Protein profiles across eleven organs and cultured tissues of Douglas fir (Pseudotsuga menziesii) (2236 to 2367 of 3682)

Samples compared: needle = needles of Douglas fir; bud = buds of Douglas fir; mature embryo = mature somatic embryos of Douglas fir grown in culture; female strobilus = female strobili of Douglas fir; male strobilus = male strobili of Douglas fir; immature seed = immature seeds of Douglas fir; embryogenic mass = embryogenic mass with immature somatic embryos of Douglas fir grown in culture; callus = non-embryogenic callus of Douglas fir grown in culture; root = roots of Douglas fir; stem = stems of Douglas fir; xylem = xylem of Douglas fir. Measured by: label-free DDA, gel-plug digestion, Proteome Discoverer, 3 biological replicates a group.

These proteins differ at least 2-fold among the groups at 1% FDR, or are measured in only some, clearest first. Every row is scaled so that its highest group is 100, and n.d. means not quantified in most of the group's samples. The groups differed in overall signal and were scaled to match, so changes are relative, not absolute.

Id	Protein name	needle	bud	mature embryo	female strobilus	male strobilus	immature seed	embryogenic mass	callus	root	stem	xylem
PSME_00050444-RA	small ubiquitin-related modifier 1	34	100	64	67	37	25	50	12	53	42	27
PSME_00037112-RA	fructose-bisphosphate aldolase class-II protein	14	15	35	24	11	34	79	100	31	31	12
PSME_00022650-RA	26S protease regulatory subunit 6B homolog	35	22	40	13	60	100	35	37	55	21	26
PSME_00044862-RA	phosphoenolpyruvate carboxylase 4-like	26	27	100	55	10	47	46	n.d.	n.d.	34	n.d.
PSME_00017714-RA	DEAD-box ATP-dependent RNA helicase 20	16	100	49	29	25	7	42	4	39	41	n.d.
PSME_00002806-RA	protein MSP1-like	100	28	62	17	23	2	40	73	29	4	n.d.
PSME_00010698-RA	flap endonuclease-1, putative	n.d.	100	81	30	n.d.	30	19	5	19	7	n.d.
PSME_00004258-RA	asparagine synthetase	n.d.	n.d.	n.d.	4	n.d.	n.d.	6	100	n.d.	n.d.	n.d.
PSME_00029052-RA	hydroxymethylglutaryl-CoA lyase, mitochondrial-like isoform X1	100	16	n.d.	25	28	n.d.	n.d.	29	62	63	76
PSME_00057090-RA	fasciclin-like arabinogalactan protein 8	n.d.	33	68	34	48	15	12	13	100	n.d.	n.d.
PSME_00042852-RA	thymidylate kinase isoform X2	n.d.	30	43	32	36	30	100	91	22	10	9
PSME_00001221-RA	alcohol dehydrogenase-like 4-like	n.d.	10	3	100	2	n.d.	2	n.d.	n.d.	n.d.	n.d.
PSME_00041357-RA	Histone superfamily protein	n.d.	7	100	2	n.d.	n.d.	5	n.d.	n.d.	n.d.	n.d.
PSME_00016773-RA	transcription initiation factor IIB	16	60	100	37	61	30	54	45	53	10	42
PSME_00017816-RA	60S ribosomal protein L10a-1-like	38	100	39	94	46	61	20	19	89	55	n.d.
PSME_00040976-RA	Reticulata-related 1 isoform 1	n.d.	n.d.	100	n.d.	n.d.	n.d.	9	3	n.d.	n.d.	n.d.
PSME_00034343-RA	core histone H2A/H2B/H3/H4	31	40	100	23	13	49	6	13	21	9	n.d.
PSME_00007088-RA	probable phosphomevalonate kinase	13	18	100	22	14	13	46	57	42	11	n.d.
PSME_00007730-RA	protein atypical group	4	32	11	14	n.d.	100	n.d.	3	n.d.	n.d.	8
PSME_00018126-RA	la-related protein 6B isoform X2	16	88	100	57	81	51	58	37	24	28	n.d.
PSME_00029229-RA	Calcium-binding EF-hand family protein	91	58	55	22	45	18	24	14	31	62	100
PSME_00025493-RA	TBC1 domain family member 13-like	67	48	39	42	53	15	26	28	62	78	100
PSME_00003878-RA	sucrose synthase 3-like	n.d.	12	4	11	3	80	14	100	11	24	n.d.
PSME_00042951-RA	eukaryotic translation initiation factor 5A-2-like	21	85	24	70	100	19	36	21	55	43	42
PSME_00015277-RA	L-arabinokinase	11	n.d.	20	24	25	57	60	100	13	17	25
PSME_00020645-RA	protein TONNEAU 1a	n.d.	40	33	62	64	n.d.	11	n.d.	100	n.d.	26
PSME_00024968-RA	Hematological and neurological expressed 1-like protein	n.d.	100	54	78	45	n.d.	26	10	18	6	n.d.
PSME_00018691-RA	ATP-dependent Clp protease proteolytic subunit 2, mitochondrial-like	100	33	17	15	20	21	28	88	39	58	52
PSME_00028197-RA	glycine--tRNA ligase 1, mitochondrial-like	53	48	56	48	30	69	82	100	24	48	13
PSME_00007175-RA	14-3-3-like protein GF14 iota	10	25	22	37	49	36	100	81	84	29	43
PSME_00016532-RA	probable inactive purple acid phosphatase 1	6	5	31	n.d.	n.d.	n.d.	100	85	10	5	n.d.
PSME_00031685-RA	brefeldin A-inhibited guanine nucleotide-exchange protein 2	n.d.	55	n.d.	100	53	78	58	9	81	78	n.d.
PSME_00036632-RA	eukaryotic translation initiation factor isoform 4G-1-like	22	56	24	56	65	32	38	22	31	42	100
PSME_00000627-RA	lysosomal alpha-mannosidase-like isoform 1	16	5	n.d.	7	12	n.d.	18	42	11	9	100
PSME_00010234-RA	citrate synthase, mitochondrial	90	62	19	27	37	28	28	100	83	75	59
PSME_00040095-RA	long-chain-alcohol oxidase FAO4A-like	100	n.d.	n.d.	34	5	n.d.	2	n.d.	2	5	n.d.
PSME_00054912-RA	probable receptor protein kinase TMK1	n.d.	5	28	n.d.	14	38	10	100	n.d.	n.d.	n.d.
PSME_00030803-RA	nucleosome assembly protein 1	21	99	52	93	100	49	60	36	80	35	94
PSME_00030975-RA	NEDD8-activating enzyme E1 regulatory subunit-like	12	18	36	23	18	38	52	100	30	24	15
PSME_00035785-RA	PHD finger protein ALFIN-LIKE 4	9	100	36	59	22	8	19	12	31	24	n.d.
PSME_00003697-RA	replication protein A 32 kDa subunit A	n.d.	100	29	73	52	n.d.	34	n.d.	28	13	n.d.
PSME_00035795-RA	phosphate metabolism protein 8-like	12	20	n.d.	25	74	n.d.	40	n.d.	100	11	n.d.
PSME_00042741-RA	RAB GTPase B1C isoform 1	14	32	16	91	100	41	73	26	66	34	64
PSME_00001833-RA	Rab2/RabB-family small GTPase	39	57	33	53	100	44	30	19	41	58	12
PSME_00007892-RA	3-hydroxyisobutyryl-CoA hydrolase-like protein 3, mitochondrial	30	32	40	22	40	56	23	55	48	42	100
PSME_00047111-RA	transcription factor Pur-alpha 1-like isoform X1	100	31	30	26	25	42	40	20	34	48	53
PSME_00040089-RA	neutral alpha-glucosidase C-like	14	9	22	18	7	100	9	n.d.	n.d.	n.d.	11
PSME_00022277-RA	2-oxoglutarate (2OG) and Fe(II)-dependent oxygenase superfamily protei	38	40	30	33	72	42	63	58	100	28	12
PSME_00017206-RA	DNA-directed RNA polymerase V subunit 7 isoform X1	n.d.	n.d.	100	n.d.	n.d.	n.d.	n.d.	n.d.	n.d.	n.d.	2
PSME_00046745-RA	malate dehydrogenase, mitochondrial-like	43	43	55	21	36	40	24	100	36	31	97
PSME_00019029-RA	phosphoribosylaminoimidazole carboxylase, chloroplastic	100	66	30	25	36	27	28	62	13	48	50
PSME_00018616-RA	endoglucanase 24-like	n.d.	70	8	100	78	n.d.	n.d.	n.d.	78	17	n.d.
PSME_00015976-RA	FACT complex subunit SSRP1	8	55	100	33	13	10	70	6	14	n.d.	n.d.
PSME_00001524-RA	serine/threonine-protein phosphatase 6 regulatory subunit 3 isoform X3	17	73	56	67	68	93	47	52	92	67	100
PSME_00016602-RA	18.1 kDa class I heat shock protein-like	n.d.	n.d.	7	n.d.	n.d.	100	n.d.	n.d.	n.d.	n.d.	43
PSME_00025929-RA	peroxidase 5-like	n.d.	n.d.	3	n.d.	n.d.	n.d.	46	1	100	n.d.	n.d.
PSME_00038507-RA	BON1-associated protein 2	n.d.	52	100	28	50	32	18	13	54	8	n.d.
PSME_00005069-RA	serine/threonine-protein phosphatase 2A 65 kDa regulatory subunit A beta isoform	100	n.d.	15	n.d.	n.d.	n.d.	10	13	7	4	n.d.
PSME_00018060-RA	programmed cell death protein 4-like	21	29	100	7	52	17	23	9	27	49	n.d.
PSME_00026591-RA	not_annotated	23	24	41	10	57	n.d.	35	19	32	34	100
PSME_00001826-RA	GMP synthase	n.d.	52	100	24	23	n.d.	89	42	14	10	n.d.
PSME_00004113-RA	4-hydroxy-tetrahydrodipicolinate reductase 2, chloroplastic	15	56	40	45	43	32	19	32	22	94	100
PSME_00053194-RA	phosphoserine aminotransferase 2, chloroplastic-like, partial	73	41	60	42	44	9	23	43	65	36	100
PSME_00013075-RA	thioredoxin reductase NTRB-like	35	17	48	24	36	57	100	46	28	16	14
PSME_00006102-RA	alpha-galactosidase isoform X3	29	17	28	14	33	n.d.	35	100	53	50	53
PSME_00029411-RA	subtilisin-like protease SBT3.5	71	100	11	96	n.d.	n.d.	n.d.	91	25	81	12
PSME_00019641-RA	guanine nucleotide-binding protein subunit beta-2	19	46	100	49	20	21	60	67	70	28	45
PSME_00006287-RA	deoxyhypusine synthase, putative	9	40	77	n.d.	37	n.d.	38	46	100	74	n.d.
PSME_00030564-RA	probable cytosolic oligopeptidase A	46	9	25	12	9	49	41	100	40	12	8
PSME_00019960-RA	poly-A binding protein, putative	n.d.	n.d.	100	n.d.	n.d.	n.d.	5	51	n.d.	n.d.	n.d.
PSME_00018260-RA	remodeling and spacing factor 1 isoform X1	n.d.	40	100	9	5	5	23	3	n.d.	26	n.d.
PSME_00017618-RA	Histone H2A 12	6	n.d.	100	n.d.	n.d.	n.d.	2	n.d.	n.d.	n.d.	n.d.
PSME_00027244-RA	small heat shock protein, chloroplastic	n.d.	n.d.	2	23	14	85	n.d.	n.d.	55	32	100
PSME_00041964-RA	probable tocopherol O-methyltransferase, chloroplastic	7	8	3	7	4	4	n.d.	n.d.	3	100	n.d.
PSME_00050816-RA	phenazine biosynthesis-like domain-containing protein 2	37	29	21	66	41	22	77	100	66	31	71
PSME_00046118-RA	LOW QUALITY PROTEIN: poly(rC)-binding protein 4	100	21	35	10	21	19	43	84	14	17	12
PSME_00000846-RA	D-3-phosphoglycerate dehydrogenase 1, chloroplastic	91	51	38	30	40	26	34	78	33	43	100
PSME_00013004-RA		24	17	93	23	18	18	4	24	8	39	100
PSME_00017292-RA	3-deoxy-manno-octulosonate cytidylyltransferase, mitochondrial-like	100	18	10	14	47	6	3	32	41	14	n.d.
PSME_00036015-RA	tyrosine--tRNA ligase, cytoplasmic isoform X2	70	100	33	64	69	81	44	71	97	52	7
PSME_00045857-RA	ornithine carbamoyltransferase, chloroplastic	40	47	54	25	89	44	49	100	24	28	62
PSME_00001669-RA	cysteine-type peptidase, putative	34	35	69	12	47	20	94	97	100	23	n.d.
PSME_00011536-RA	26S proteasome non-ATPase regulatory subunit 7 homolog A	13	27	20	35	17	55	60	100	48	30	13
PSME_00052049-RA	6,7-dimethyl-8-ribityllumazine synthase, chloroplastic	30	6	25	6	n.d.	1	15	100	13	14	n.d.
PSME_00048325-RA	uninformative	n.d.	100	24	43	8	n.d.	n.d.	n.d.	8	13	n.d.
PSME_00003973-RA	ABC transporter F family member 3	10	100	37	74	73	n.d.	93	59	60	41	n.d.
PSME_00013611-RA	probable fructokinase-6, chloroplastic	52	19	19	30	19	38	36	100	14	37	55
PSME_00014828-RA	isocitrate dehydrogenase	61	23	18	29	32	30	58	100	88	54	30
PSME_00029838-RA	DEAD-box ATP-dependent RNA helicase 8	11	41	100	20	9	27	71	19	20	40	n.d.
PSME_00046838-RA	cell division control protein 48 homolog D	77	55	24	100	66	31	26	28	51	62	19
PSME_00013579-RA	DEAD-box ATP-dependent RNA helicase 56	40	73	39	56	33	44	100	73	54	49	18
PSME_00035580-RA	NHP2-like protein 1	19	100	76	57	38	35	33	45	57	37	13
PSME_00002109-RA	ribose-phosphate pyrophosphokinase 4 isoform X1	34	14	78	28	41	44	100	72	17	40	33
PSME_00029757-RA	GDSL esterase/lipase At4g01130-like	n.d.	4	n.d.	n.d.	27	n.d.	n.d.	23	100	14	20
PSME_00009861-RA	31 kDa ribonucleoprotein, chloroplastic	100	6	n.d.	21	n.d.	n.d.	n.d.	n.d.	n.d.	31	n.d.
PSME_00019120-RA	BSD domain containing protein	9	59	23	31	100	n.d.	24	26	76	18	13
PSME_00025844-RA	DNA repair protein reca, putative	n.d.	99	55	51	100	17	62	79	29	46	29
PSME_00011002-RA	26S proteasome non-ATPase regulatory subunit 2 homolog A	23	59	79	65	58	79	100	81	57	38	19
PSME_00001455-RA	Glucose-6-phosphate isomerase isoform 1	53	24	19	17	26	47	28	100	43	25	16
PSME_00004401-RA	FRIGIDA-like protein 3	n.d.	100	46	55	38	28	25	7	41	70	25
PSME_00048388-RA	subtilisin-like protease	n.d.	n.d.	n.d.	n.d.	n.d.	n.d.	n.d.	100	10	7	7
PSME_00012569-RA	Chain A family protein	9	8	7	14	36	100	21	65	9	86	n.d.
PSME_00007758-RA	subtilisin-like protease SBT5.3	13	63	21	60	19	12	17	12	23	100	18
PSME_00032468-RA	ubiquitin conjugating enzyme 8, E2	25	67	20	64	100	37	39	31	82	54	83
PSME_00016171-RA	probable RNA-binding protein 46	55	54	62	48	41	23	33	100	46	56	61
PSME_00037360-RA	60S ribosomal protein L10a-1-like	63	100	33	88	77	21	17	6	53	30	16
PSME_00032882-RA	bifunctional riboflavin kinase/FMN phosphatase	100	27	59	19	39	12	37	36	26	22	8
PSME_00021289-RA	phosphoenolpyruvate carboxylase 4	11	15	86	45	19	52	25	10	12	48	100
PSME_00023621-RA	microtubule-associated protein TORTIFOLIA1-like	n.d.	22	27	33	67	100	51	23	31	9	n.d.
PSME_00016408-RA	heat shock 70 kDa protein 15-like	40	66	100	58	44	64	50	45	41	39	23
PSME_00037888-RA	fibrous sheath CABYR-binding protein-like isoform X2	n.d.	n.d.	n.d.	34	47	n.d.	9	n.d.	n.d.	27	100
PSME_00007036-RA	serpin-ZX	18	34	100	28	32	31	98	100	46	25	42
PSME_00003150-RA	60S ribosomal protein L4	30	56	45	91	31	100	22	6	58	16	n.d.
PSME_00010658-RA	importin subunit beta-1	n.d.	5	11	n.d.	n.d.	20	100	82	n.d.	n.d.	7
PSME_00016260-RA	chaperone protein ClpB1	21	34	93	31	15	100	n.d.	31	n.d.	82	n.d.
PSME_00030854-RA	(-)-camphene/tricyclene synthase, chloroplastic-like isoform X2	94	44	13	9	7	n.d.	23	47	86	100	31
PSME_00022836-RA	neutral ceramidase-like isoform X3	n.d.	26	16	14	12	21	37	30	n.d.	35	100
PSME_00020215-RA	6-phosphogluconate dehydrogenase, decarboxylating 1, chloroplastic-like isoform X3	12	36	19	72	100	26	45	17	71	36	25
PSME_00026856-RA	prostaglandin E synthase 2	12	<1	7	<1	1	100	15	20	4	n.d.	3
PSME_00023993-RA	Ras-related protein RABE1c	24	25	34	53	19	64	39	32	100	23	42
PSME_00040305-RA	UBP1-associated protein 2A-like	57	100	66	72	60	17	68	88	49	41	32
PSME_00051116-RA	delta(3,5)-Delta(2,4)-dienoyl-CoA isomerase, mitochondrial-like	32	5	n.d.	8	n.d.	n.d.	n.d.	43	4	100	n.d.
PSME_00032161-RA	rab proteins geranylgeranyltransferase component A 1 isoform X2	n.d.	n.d.	70	13	10	n.d.	30	57	43	21	100
PSME_00026943-RA	late embryogenesis abundant protein D-34-like	13	10	100	n.d.	51	15	16	n.d.	8	52	33
PSME_00052565-RA	dehydrin Rab18-like	n.d.	n.d.	n.d.	69	n.d.	n.d.	n.d.	8	n.d.	100	5
PSME_00024503-RA	4-coumarate--CoA ligase-like 10	5	n.d.	n.d.	8	100	n.d.	n.d.	n.d.	n.d.	8	n.d.
PSME_00026624-RA	Stearoy-ACP desaturase	26	15	25	15	95	34	39	54	100	22	21
PSME_00007509-RA	phosphoglycerate mutase-like protein 1	98	68	58	50	73	7	39	83	100	32	75
PSME_00004272-RA	20 kDa chaperonin, chloroplastic	53	33	34	57	43	34	25	32	54	37	100
PSME_00046252-RA	glutathione S-transferase U17-like	29	n.d.	22	n.d.	n.d.	4	49	65	100	n.d.	n.d.
PSME_00022237-RA	zinc finger CCHC domain-containing protein 8	34	60	100	65	38	41	59	47	45	38	15
PSME_00022726-RA	bifunctional aspartate aminotransferase and glutamate/aspartate-prephenate aminotransferase-like	81	38	83	29	53	100	15	30	50	38	42